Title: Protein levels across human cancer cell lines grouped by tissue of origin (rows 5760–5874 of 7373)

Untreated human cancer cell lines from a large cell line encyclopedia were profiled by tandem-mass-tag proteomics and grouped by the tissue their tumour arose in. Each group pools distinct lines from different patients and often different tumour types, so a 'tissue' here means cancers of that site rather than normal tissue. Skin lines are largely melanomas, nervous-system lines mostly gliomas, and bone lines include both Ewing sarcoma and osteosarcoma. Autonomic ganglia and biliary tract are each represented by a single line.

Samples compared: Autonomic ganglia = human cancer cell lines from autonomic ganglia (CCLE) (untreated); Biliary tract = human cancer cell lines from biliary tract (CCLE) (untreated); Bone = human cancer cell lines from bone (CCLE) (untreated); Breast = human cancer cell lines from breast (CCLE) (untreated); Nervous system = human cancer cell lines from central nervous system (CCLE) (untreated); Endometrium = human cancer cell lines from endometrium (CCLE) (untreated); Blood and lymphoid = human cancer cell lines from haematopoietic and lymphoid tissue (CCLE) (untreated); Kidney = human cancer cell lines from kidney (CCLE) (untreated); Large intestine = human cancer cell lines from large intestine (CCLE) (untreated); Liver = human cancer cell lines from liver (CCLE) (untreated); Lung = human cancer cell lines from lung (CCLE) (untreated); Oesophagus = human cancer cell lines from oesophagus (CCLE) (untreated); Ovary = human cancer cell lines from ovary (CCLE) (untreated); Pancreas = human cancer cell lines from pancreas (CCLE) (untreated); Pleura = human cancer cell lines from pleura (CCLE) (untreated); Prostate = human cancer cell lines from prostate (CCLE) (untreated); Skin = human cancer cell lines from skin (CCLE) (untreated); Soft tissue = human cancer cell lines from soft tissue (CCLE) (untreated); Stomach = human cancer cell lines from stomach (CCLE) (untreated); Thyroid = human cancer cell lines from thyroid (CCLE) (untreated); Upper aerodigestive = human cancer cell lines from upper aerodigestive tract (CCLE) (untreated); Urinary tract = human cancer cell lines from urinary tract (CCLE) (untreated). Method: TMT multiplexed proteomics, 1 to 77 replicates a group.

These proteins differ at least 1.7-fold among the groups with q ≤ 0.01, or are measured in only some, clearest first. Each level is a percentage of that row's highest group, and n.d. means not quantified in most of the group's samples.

gene,accession,name,Autonomic ganglia,Biliary tract,Bone,Breast,Nervous system,Endometrium,Blood and lymphoid,Kidney,Large intestine,Liver,Lung,Oesophagus,Ovary,Pancreas,Pleura,Prostate,Skin,Soft tissue,Stomach,Thyroid,Upper aerodigestive,Urinary tract
UBR4,Q5T4S7,E3 ubiquitin-protein ligase UBR4,45,61,49,66,66,49,76,85,69,65,63,56,71,53,98,55,67,72,81,100,50,50
TCAF1,Q9Y4C2,TRPM8 channel-associated factor 1,75,56,50,64,100,50,51,87,67,82,56,53,55,63,59,71,66,89,48,53,56,56
BRD8,Q9H0E9,Bromodomain-containing protein 8,89,73,98,68,66,100,76,59,72,76,76,91,74,78,56,79,66,74,66,42,72,90
NCAPD2,Q15021,Condensin complex subunit 1,42,46,61,61,68,52,93,67,61,63,69,57,59,49,84,42,66,65,57,100,60,61
SLC38A10,Q9HBR0,Solute carrier family 38 member 10,70,86,81,70,100,74,46,65,73,75,71,67,73,68,48,83,63,71,73,61,74,82
SLC27A3,Q5K4L6,Long-chain fatty acid transport protein 3,100,n.d.,36,71,67,67,45,55,73,60,53,98,67,59,35,77,64,24,54,82,75,58
ELP5,Q8TE02,Elongator complex protein 5,59,n.d.,67,65,61,65,100,61,69,50,60,75,46,44,62,53,50,58,48,53,62,65
CERS6,Q6ZMG9,Ceramide synthase 6,51,73,80,66,77,82,54,73,92,76,70,81,72,77,58,69,48,76,71,78,100,72
SP140L,Q9H930,Nuclear body protein SP140-like protein,87,62,26,45,67,40,62,48,44,n.d.,54,78,45,54,100,39,48,48,52,44,89,80
ZNF460,Q14592,Zinc finger protein 460,n.d.,n.d.,76,83,63,62,100,n.d.,70,n.d.,76,73,68,64,26,68,n.d.,92,79,59,76,52
KANSL2,Q9H9L4,KAT8 regulatory NSL complex subunit 2,91,n.d.,100,60,55,77,80,47,62,73,66,80,63,63,46,79,57,59,63,45,80,71
ITPR2,Q14571,"Inositol 1,4,5-trisphosphate-gated calcium channel ITPR2",50,90,34,83,97,58,80,81,86,68,82,53,66,86,91,57,90,49,63,96,100,81
CENPU,Q71F23,Centromere protein U,74,43,100,67,65,72,81,39,60,59,69,79,57,70,52,63,71,65,52,54,68,84
SUGP1,Q8IWZ8,SURP and G-patch domain-containing protein 1,96,53,100,68,60,85,89,55,68,70,77,86,76,74,49,76,64,73,67,52,71,79
ANKIB1,Q9P2G1,Ankyrin repeat and IBR domain-containing protein 1,74,68,66,79,100,87,56,95,69,72,77,87,70,79,55,89,93,73,71,65,75,89
VPS53,Q5VIR6,Vacuolar protein sorting-associated protein 53 homolog,44,84,48,78,89,55,69,91,89,74,76,64,73,69,100,76,84,73,80,90,68,68
MOCS3,O95396,Adenylyltransferase and sulfurtransferase MOCS3,100,29,54,67,48,62,65,63,70,58,48,50,50,40,55,57,68,71,59,69,41,44
SLC1A6,P48664,Excitatory amino acid transporter 4,n.d.,n.d.,n.d.,n.d.,n.d.,n.d.,n.d.,n.d.,n.d.,n.d.,n.d.,n.d.,n.d.,n.d.,42,n.d.,n.d.,n.d.,n.d.,100,n.d.,n.d.
SHC1,P29353,SHC-transforming protein 1,100,66,46,40,39,31,41,50,44,37,40,37,43,56,66,46,46,42,42,37,37,46
SNF8,Q96H20,Vacuolar-sorting protein SNF8,56,100,49,58,52,55,85,78,77,73,65,58,70,52,62,47,79,60,74,55,47,61
ACTR3B,Q9P1U1,Actin-related protein 3B,40,73,68,88,74,75,100,91,88,75,71,72,80,75,95,73,80,74,90,90,72,80
TDRP,Q86YL5,Testis development-related protein,n.d.,n.d.,40,n.d.,n.d.,n.d.,n.d.,71,n.d.,n.d.,n.d.,n.d.,n.d.,n.d.,100,n.d.,n.d.,n.d.,n.d.,n.d.,43,n.d.
E2F6,O75461,Transcription factor E2F6,100,40,96,53,52,75,71,49,62,69,60,83,52,61,61,57,57,78,84,31,n.d.,67
ZFAND3,Q9H8U3,AN1-type zinc finger protein 3,71,64,61,67,47,57,100,59,65,60,59,48,57,66,51,85,60,61,70,55,56,65
STAP2,Q9UGK3,Signal-transducing adaptor protein 2,23,n.d.,n.d.,67,46,56,48,73,92,72,64,87,47,66,56,71,48,59,88,33,100,77
PKHD1L1,Q86WI1,Fibrocystin-L,n.d.,n.d.,41,43,n.d.,n.d.,n.d.,88,55,81,n.d.,70,54,62,35,n.d.,49,n.d.,n.d.,100,n.d.,74
MRPL57,Q9BQC6,Large ribosomal subunit protein mL63,65,47,100,63,60,69,42,58,70,62,68,61,70,75,44,87,63,62,74,79,83,62
GRSF1,Q12849,G-rich sequence factor 1,85,73,78,57,44,87,56,45,54,65,61,78,65,65,56,100,67,60,45,36,63,64
CNOT8,Q9UFF9,CCR4-NOT transcription complex subunit 8,62,75,68,75,56,57,55,66,65,69,60,59,64,69,100,50,47,79,73,39,59,54
RIC8A,Q9NPQ8,Chaperone Ric-8A,54,28,46,43,50,41,58,87,51,60,48,45,37,43,100,35,49,51,49,88,44,43
GCAT,O75600,"2-amino-3-ketobutyrate coenzyme A ligase, mitochondrial",55,59,65,46,44,87,33,35,36,64,33,73,45,47,40,100,46,34,35,29,57,52
KRIT1,O00522,Krev interaction trapped protein 1,n.d.,100,41,40,55,36,50,57,46,42,48,51,49,44,32,34,46,34,45,45,43,30
CYTH3,O43739,Cytohesin-3,86,75,51,59,63,55,61,55,61,53,52,77,78,59,100,41,94,50,77,75,80,56
LYRM1,O43325,LYR motif-containing protein 1,n.d.,n.d.,48,51,76,64,39,88,72,65,66,50,95,75,68,61,55,100,60,68,87,53
SLC17A5,Q9NRA2,Sialin,80,100,28,59,65,64,50,91,57,83,68,36,85,82,85,41,59,80,96,62,47,84
AGPAT5,Q9NUQ2,1-acyl-sn-glycerol-3-phosphate acyltransferase epsilon,58,68,45,55,62,52,69,49,92,54,61,49,53,70,37,62,72,96,100,43,56,66
FGFR2,P21802,Fibroblast growth factor receptor 2,n.d.,n.d.,51,n.d.,n.d.,49,23,n.d.,n.d.,n.d.,27,100,n.d.,33,33,n.d.,n.d.,49,61,n.d.,71,42
ZFP36,P26651,mRNA decay activator protein ZFP36,100,n.d.,n.d.,n.d.,28,n.d.,67,n.d.,n.d.,n.d.,n.d.,n.d.,n.d.,86,30,43,n.d.,37,n.d.,30,46,n.d.
ZFP91,Q96JP5,E3 ubiquitin-protein ligase ZFP91,100,n.d.,69,61,50,60,83,57,56,57,62,58,59,57,41,57,61,55,66,59,80,50
SUPT16H,Q9Y5B9,FACT complex subunit SPT16,66,86,77,62,62,72,65,49,66,75,75,79,73,72,65,63,66,100,68,83,90,74
ANTKMT,Q9BQD7,Adenine nucleotide translocase lysine N-methyltransferase,100,n.d.,57,51,66,67,30,n.d.,68,n.d.,n.d.,n.d.,n.d.,n.d.,70,70,n.d.,45,n.d.,39,76,n.d.
RRM1,P23921,Ribonucleoside-diphosphate reductase large subunit,45,24,100,60,42,46,70,40,57,48,47,55,32,35,71,45,45,65,43,76,44,49
ZNF131,P52739,Zinc finger protein 131,78,72,94,65,63,100,74,47,68,64,85,91,75,68,59,82,57,67,68,61,84,100
COA1,Q9GZY4,Cytochrome c oxidase assembly factor 1 homolog,100,100,53,37,52,37,32,41,44,45,46,52,47,42,39,35,44,41,47,38,45,32
SF3B6,Q9Y3B4,Splicing factor 3B subunit 6,89,57,100,62,52,89,71,53,59,68,71,79,69,77,50,71,63,82,61,48,82,79
CEBPB,P17676,CCAAT/enhancer-binding protein beta,58,29,79,57,34,44,49,42,47,57,51,68,53,47,60,41,41,40,51,34,88,100
TSFM,P43897,"Elongation factor Ts, mitochondrial",99,100,98,69,42,85,47,54,66,66,70,64,71,76,80,84,57,71,50,44,70,64
USP24,Q9UPU5,Ubiquitin carboxyl-terminal hydrolase 24,45,55,65,79,68,54,93,80,79,77,70,60,78,66,92,69,77,63,83,100,60,60
EXTL3,O43909,Exostosin-like 3,61,69,100,53,75,59,46,56,49,69,64,63,55,66,39,n.d.,64,74,62,45,76,66
EXOC2,Q96KP1,Exocyst complex component 2,48,59,44,67,88,58,59,73,73,63,63,59,69,59,93,49,70,58,83,100,61,58
PLS3,P13797,Plastin-3,31,64,26,49,49,49,54,77,37,44,49,51,50,36,64,37,46,29,50,100,56,35
MAPK9,P45984,Mitogen-activated protein kinase 9,61,74,47,70,60,58,60,100,63,59,59,43,67,45,94,61,56,57,62,67,37,55
PTPRA,P18433,Receptor-type tyrosine-protein phosphatase alpha,31,68,40,58,68,43,55,58,58,57,48,65,52,52,65,44,49,47,70,100,70,62
ARID1B,Q8NFD5,AT-rich interactive domain-containing protein 1B,48,41,100,62,59,63,73,42,66,59,60,79,59,54,38,53,58,53,59,63,79,84
STARD5,Q9NSY2,StAR-related lipid transfer protein 5,73,n.d.,n.d.,82,n.d.,n.d.,100,n.d.,86,n.d.,n.d.,n.d.,34,75,59,n.d.,n.d.,70,n.d.,60,n.d.,83
PSMC3,P17980,26S proteasome regulatory subunit 6A,86,57,77,65,64,71,100,60,68,65,75,72,67,66,64,73,65,71,66,65,68,67
SVIP,Q8NHG7,Small VCP/p97-interacting protein,n.d.,n.d.,57,76,71,100,72,56,72,85,70,31,83,80,57,70,84,39,72,94,26,59
BCKDHB,P21953,"2-oxoisovalerate dehydrogenase subunit beta, mitochondrial",100,93,79,62,64,77,62,47,69,63,68,53,62,68,33,93,50,83,52,45,44,62
MED6,O75586,Mediator of RNA polymerase II transcription subunit 6,67,60,100,74,61,89,76,49,73,73,77,90,88,86,63,81,68,89,77,55,81,85
DDA1,Q9BW61,DET1- and DDB1-associated protein 1,73,39,72,66,57,69,100,56,59,58,66,78,80,73,53,85,65,63,69,40,74,80
JMJD1C,Q15652,Probable JmjC domain-containing histone demethylation protein 2C,89,62,92,65,52,98,91,66,73,72,73,100,89,83,70,81,66,81,72,60,94,92
TCEA2,Q15560,Transcription elongation factor A protein 2,58,100,63,59,69,70,56,66,29,60,70,51,59,60,45,69,48,68,60,60,57,41
TRIP12,Q14669,E3 ubiquitin-protein ligase TRIP12,56,92,70,71,96,74,59,63,73,77,73,80,75,83,100,45,85,93,79,73,81,78
BBC3,Q9BXH1,"Bcl-2-binding component 3, isoforms 1/2",48,100,42,48,29,59,95,61,51,49,51,39,43,48,44,69,55,49,60,47,54,48
KLC4,Q9NSK0,Kinesin light chain 4,88,59,81,80,68,65,100,80,89,80,72,65,75,66,50,69,67,59,83,75,52,60
PABPN1,Q86U42,Polyadenylate-binding protein 2,81,64,100,78,54,76,67,36,68,78,68,86,75,77,41,84,52,99,67,50,71,87
TXLNA,P40222,Alpha-taxilin,100,35,52,77,81,67,95,72,60,57,65,69,65,62,80,70,84,85,61,79,49,72
NUDT8,Q8WV74,Mitochondrial coenzyme A diphosphatase NUDT8,85,92,55,58,42,73,90,58,89,69,70,77,77,65,33,93,65,52,84,36,100,41
GGPS1,O95749,Geranylgeranyl pyrophosphate synthase,95,84,64,100,54,45,77,89,77,72,70,56,68,61,69,79,54,66,64,53,45,54
CRADD,P78560,Death domain-containing protein CRADD,55,n.d.,52,55,55,46,82,65,65,60,60,50,n.d.,55,75,100,63,38,41,31,42,62
SFMBT1,Q9UHJ3,Scm-like with four MBT domains protein 1,n.d.,92,92,65,76,92,57,42,73,79,70,78,89,82,75,67,76,73,77,84,62,100
UCK2,Q9BZX2,Uridine-cytidine kinase 2,100,n.d.,45,50,33,55,67,41,50,59,53,44,44,47,43,55,57,52,54,37,32,53
MAP4,P27816,Microtubule-associated protein 4,46,43,69,52,84,50,86,95,58,53,55,45,45,55,100,80,77,94,65,82,43,80
CNNM3,Q8NE01,Metal transporter CNNM3,39,100,52,55,58,65,41,51,58,60,55,52,56,60,38,53,44,54,55,34,50,50
TMEM62,Q0P6H9,Transmembrane protein 62,n.d.,n.d.,n.d.,88,87,n.d.,n.d.,n.d.,80,n.d.,n.d.,51,n.d.,n.d.,37,70,n.d.,n.d.,61,71,100,n.d.
PACS1,Q6VY07,Phosphofurin acidic cluster sorting protein 1,56,61,35,55,54,44,49,71,37,52,46,45,42,45,85,51,46,40,41,100,51,51
CEP44,Q9C0F1,Centrosomal protein of 44 kDa,100,28,45,36,34,40,46,40,31,31,32,27,35,31,38,32,35,36,28,33,29,27
ENKD1,Q9H0I2,Enkurin domain-containing protein 1,100,n.d.,n.d.,n.d.,n.d.,n.d.,n.d.,n.d.,n.d.,n.d.,n.d.,n.d.,n.d.,n.d.,61,n.d.,n.d.,22,n.d.,n.d.,n.d.,n.d.
SLC44A1,Q8WWI5,Choline transporter-like protein 1,32,69,35,63,78,42,38,63,72,55,52,69,57,60,53,51,59,40,54,65,100,73
DPH6,Q7L8W6,Diphthine--ammonia ligase,60,32,76,57,60,43,78,58,64,52,62,47,40,53,76,96,68,41,51,100,45,46
MIF4GD,A9UHW6,MIF4G domain-containing protein,100,83,56,81,67,68,87,99,74,60,77,52,59,66,98,77,61,48,83,81,51,55
RAB4A,P20338,Ras-related protein Rab-4A,38,100,39,47,44,53,29,51,52,53,39,35,59,43,33,54,47,50,48,42,37,37
DPM1,O60762,Dolichol-phosphate mannosyltransferase subunit 1,64,59,42,60,77,54,42,63,59,60,56,47,58,58,41,47,55,61,51,100,62,58
C1RL,Q9NZP8,Complement C1r subcomponent-like protein,n.d.,97,34,n.d.,69,58,37,n.d.,46,n.d.,51,89,61,66,100,84,n.d.,72,46,36,71,69
PLRG1,O43660,Pleiotropic regulator 1,90,96,85,74,82,100,57,62,67,90,75,98,85,79,64,77,68,85,71,78,91,85
RFT1,Q96AA3,Man(5)GlcNAc(2)-PP-dolichol translocation protein RFT1,52,70,41,52,87,53,47,64,58,68,63,59,72,55,80,49,76,72,64,99,100,65
EXOC1,Q9NV70,Exocyst complex component 1,48,61,52,66,82,48,54,72,72,59,63,61,66,65,97,46,71,66,77,100,55,63
MRPL11,Q9Y3B7,Large ribosomal subunit protein uL11m,100,72,72,67,59,84,50,56,75,77,74,87,71,74,67,78,58,73,63,70,95,64
CERS5,Q8N5B7,Ceramide synthase 5,n.d.,95,64,65,86,58,46,73,46,67,67,56,73,70,100,91,63,92,62,64,76,67
NSD1,Q96L73,"Histone-lysine N-methyltransferase, H3 lysine-36 specific",100,38,86,61,48,75,63,45,45,59,55,71,66,56,45,53,49,46,58,57,69,66
RABGEF1,Q9UJ41,Rab5 GDP/GTP exchange factor,55,62,51,75,69,60,70,75,61,55,62,54,52,52,100,64,69,56,66,58,48,56
MPG,P29372,DNA-3-methyladenine glycosylase,81,36,43,51,46,44,63,58,51,50,48,47,49,58,64,59,58,68,60,100,60,54
MRPS15,P82914,Small ribosomal subunit protein uS15m,41,100,54,58,69,53,43,53,62,59,61,61,69,62,76,54,63,77,62,89,84,53
LRWD1,Q9UFC0,Leucine-rich repeat and WD repeat-containing protein 1,48,100,55,44,56,48,50,45,45,59,60,58,54,48,35,44,49,52,47,62,51,49
PEX2,P28328,Peroxisome biogenesis factor 2,41,100,58,71,80,77,44,69,67,80,82,65,68,76,84,85,61,68,61,65,58,62
ISCA1,Q9BUE6,"Iron-sulfur cluster assembly 1 homolog, mitochondrial",100,66,82,60,57,69,38,41,49,57,56,56,49,48,28,97,50,58,44,35,58,45
RBM25,P49756,RNA-binding protein 25,63,100,89,70,62,81,75,50,67,73,77,89,84,75,70,92,66,74,72,58,87,83
DNAJC21,Q5F1R6,DnaJ homolog subfamily C member 21,40,58,61,99,89,83,92,88,72,73,85,100,73,68,86,91,71,88,64,93,57,83
SS18L2,Q9UHA2,SS18-like protein 2,71,65,n.d.,n.d.,40,69,100,n.d.,60,n.d.,63,78,56,59,27,74,52,n.d.,n.d.,36,n.d.,56
PSG3,Q16557,Pregnancy-specific beta-1-glycoprotein 3,59,85,83,53,42,100,70,48,63,56,65,65,61,61,72,79,51,88,47,51,72,62
ASXL2,Q76L83,Putative Polycomb group protein ASXL2,82,59,100,57,63,65,70,57,62,64,66,88,72,74,54,61,68,64,64,40,82,64
HPS6,Q86YV9,BLOC-2 complex member HPS6,76,99,46,64,60,79,72,100,77,65,65,68,64,69,91,62,77,57,73,73,67,69
FBXO30,Q8TB52,F-box only protein 30,46,39,70,57,54,56,84,57,52,60,67,52,44,42,100,42,57,90,49,58,52,58
CTSG,P08311,Cathepsin G,n.d.,39,n.d.,n.d.,41,n.d.,n.d.,n.d.,n.d.,n.d.,n.d.,n.d.,n.d.,n.d.,n.d.,n.d.,n.d.,n.d.,n.d.,100,n.d.,n.d.
KIFAP3,Q92845,Kinesin-associated protein 3,n.d.,n.d.,42,61,77,49,41,80,62,47,62,48,62,68,100,56,69,60,53,95,57,48
MED24,O75448,Mediator of RNA polymerase II transcription subunit 24,50,99,75,85,100,81,58,67,79,90,80,84,78,82,90,75,74,93,87,94,97,84
SUFU,Q9UMX1,Suppressor of fused homolog,71,57,100,38,57,54,42,64,33,40,38,37,52,37,41,41,52,84,42,35,37,49
CRELD2,Q6UXH1,Protein disulfide isomerase CRELD2,60,44,91,71,100,94,60,46,56,71,64,69,59,66,53,85,97,95,76,55,86,80
ZNF580,Q9UK33,Zinc finger protein 580,96,26,74,57,41,49,100,45,47,64,56,n.d.,74,42,36,n.d.,n.d.,57,39,45,36,49
EXOC3,O60645,Exocyst complex component 3,56,100,50,70,84,48,75,82,78,59,68,60,67,69,88,53,73,63,76,90,53,64
TFE3,P19532,Transcription factor E3,91,39,78,60,70,58,90,68,62,66,61,65,60,56,72,60,100,55,74,81,55,72
MED22,Q15528,Mediator of RNA polymerase II transcription subunit 22,73,68,100,66,52,78,84,47,69,65,70,84,81,77,55,77,62,62,63,46,80,78
PHF20,Q9BVI0,PHD finger protein 20,59,50,100,55,52,81,71,53,52,60,59,75,63,51,41,63,44,52,55,38,51,63
PYROXD1,Q8WU10,Pyridine nucleotide-disulfide oxidoreductase domain-containing protein 1,49,39,57,57,54,49,93,100,74,37,63,37,51,53,90,37,71,42,65,50,45,60
RING1,Q06587,E3 ubiquitin-protein ligase RING1,78,52,97,77,70,79,88,42,70,75,76,79,73,71,47,100,70,65,65,43,69,71